== Plasma metabolites in fasted, lipid-infused lactating Holstein cows after intravenous endotoxin or saline ==

Late-lactation Holstein cows were fasted and given an intravenous triglyceride emulsion to induce hyperlipidemia, a model of the fat mobilisation seen around calving. At the same time each cow received a single intravenous bolus of saline or of lipopolysaccharide (endotoxin) from Escherichia coli O55:B5. Endotoxin is a component of the Gram-negative bacterial outer membrane that triggers an acute inflammatory response through TLR4. Plasma sampled at baseline and at 8 and 16 h after the bolus, among other time points, was analysed by untargeted metabolomics.

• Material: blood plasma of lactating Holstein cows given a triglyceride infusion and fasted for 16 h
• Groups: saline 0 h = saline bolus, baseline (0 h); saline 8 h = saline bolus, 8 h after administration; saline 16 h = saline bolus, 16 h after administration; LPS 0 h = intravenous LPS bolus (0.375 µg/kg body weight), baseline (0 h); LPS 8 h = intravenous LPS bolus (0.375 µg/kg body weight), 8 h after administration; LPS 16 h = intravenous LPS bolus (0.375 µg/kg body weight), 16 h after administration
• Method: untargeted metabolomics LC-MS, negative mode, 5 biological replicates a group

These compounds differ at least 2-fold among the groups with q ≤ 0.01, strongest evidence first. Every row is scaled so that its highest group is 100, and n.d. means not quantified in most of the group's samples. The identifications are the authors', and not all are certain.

• Salicylic acid  saline 0 h = 100, saline 8 h = 13, saline 16 h = 4, LPS 0 h = 94, LPS 8 h = 13, LPS 16 h = 15
• 2-Hydroxyhippuric acid  saline 0 h = 83, saline 8 h = 11, saline 16 h = 2, LPS 0 h = 100, LPS 8 h = 8, LPS 16 h = 8
• 2,4-Quinolinediol  saline 0 h = 76, saline 8 h = 8, saline 16 h = 4, LPS 0 h = 100, LPS 8 h = 9, LPS 16 h = 20
• Linoleic acid  saline 0 h = 9, saline 8 h = 67, saline 16 h = 100, LPS 0 h = 11, LPS 8 h = 65, LPS 16 h = 81
• Gentisic acid  saline 0 h = 100, saline 8 h = 28, saline 16 h = 10, LPS 0 h = 82, LPS 8 h = 10, LPS 16 h = 15
• 3-Hydroxyproline  saline 0 h = 75, saline 8 h = 19, saline 16 h = 14, LPS 0 h = 100, LPS 8 h = 8, LPS 16 h = 9
• 2-Furoic acid  saline 0 h = 100, saline 8 h = 60, saline 16 h = 53, LPS 0 h = 79, LPS 8 h = 26, LPS 16 h = 11
• Citric acid  saline 0 h = 100, saline 8 h = 57, saline 16 h = 52, LPS 0 h = 76, LPS 8 h = 24, LPS 16 h = 12
• Palmitoleic acid  saline 0 h = 15, saline 8 h = 42, saline 16 h = 100, LPS 0 h = 21, LPS 8 h = 58, LPS 16 h = 74
• Pantothenic acid  saline 0 h = 100, saline 8 h = 48, saline 16 h = 31, LPS 0 h = 49, LPS 8 h = 14, LPS 16 h = 14
• N-Acetylglycine  saline 0 h = 15, saline 8 h = 29, saline 16 h = 100, LPS 0 h = 16, LPS 8 h = 20, LPS 16 h = 21
• 6-Hydroxycaproic acid  saline 0 h = 100, saline 8 h = 35, saline 16 h = 36, LPS 0 h = 95, LPS 8 h = 26, LPS 16 h = 36
• 16-Hydroxyhexadecanoic acid  saline 0 h = 19, saline 8 h = 47, saline 16 h = 100, LPS 0 h = 23, LPS 8 h = 58, LPS 16 h = 69
• Heptanoic acid  saline 0 h = 100, saline 8 h = 77, saline 16 h = 46, LPS 0 h = 99, LPS 8 h = 38, LPS 16 h = 23
• 3,4-Dimethylbenzoic acid  saline 0 h = 87, saline 8 h = 39, saline 16 h = 28, LPS 0 h = 100, LPS 8 h = 34, LPS 16 h = 42
• GABA  saline 0 h = 100, saline 8 h = 93, saline 16 h = 62, LPS 0 h = 85, LPS 8 h = 27, LPS 16 h = 22
• Cinnamoylglycine  saline 0 h = 100, saline 8 h = 55, saline 16 h = 89, LPS 0 h = 95, LPS 8 h = 27, LPS 16 h = 34
• Isovalerylglycine  saline 0 h = 59, saline 8 h = 41, saline 16 h = 38, LPS 0 h = 100, LPS 8 h = 32, LPS 16 h = 33
• Arachidonic acid  saline 0 h = 27, saline 8 h = 63, saline 16 h = 100, LPS 0 h = 30, LPS 8 h = 51, LPS 16 h = 68
• Uridine  saline 0 h = 100, saline 8 h = 89, saline 16 h = 73, LPS 0 h = 90, LPS 8 h = 51, LPS 16 h = 36
• 11,14,17-Eicosatrienoic acid  saline 0 h = 38, saline 8 h = 86, saline 16 h = 100, LPS 0 h = 41, LPS 8 h = 53, LPS 16 h = 72
• N-Acetylvaline  saline 0 h = 100, saline 8 h = 68, saline 16 h = 54, LPS 0 h = 62, LPS 8 h = 33, LPS 16 h = 37
• Pyruvic acid  saline 0 h = 55, saline 8 h = 46, saline 16 h = 46, LPS 0 h = 58, LPS 8 h = 98, LPS 16 h = 100

Feed-derived compounds such as salicylic, gentisic and 2-hydroxyhippuric acids fall steeply by 8 h in both groups, as expected with fasting, while free fatty acids such as linoleic, palmitoleic and arachidonic acids rise in both, reflecting fasting lipolysis and the lipid infusion. Pyruvic acid is highest in endotoxin-treated cows at 8 and 16 h, and citric acid declines further after endotoxin than after saline. Because fasting and infusion act on both groups, the endotoxin effect is best judged by comparing treatments at the same time point.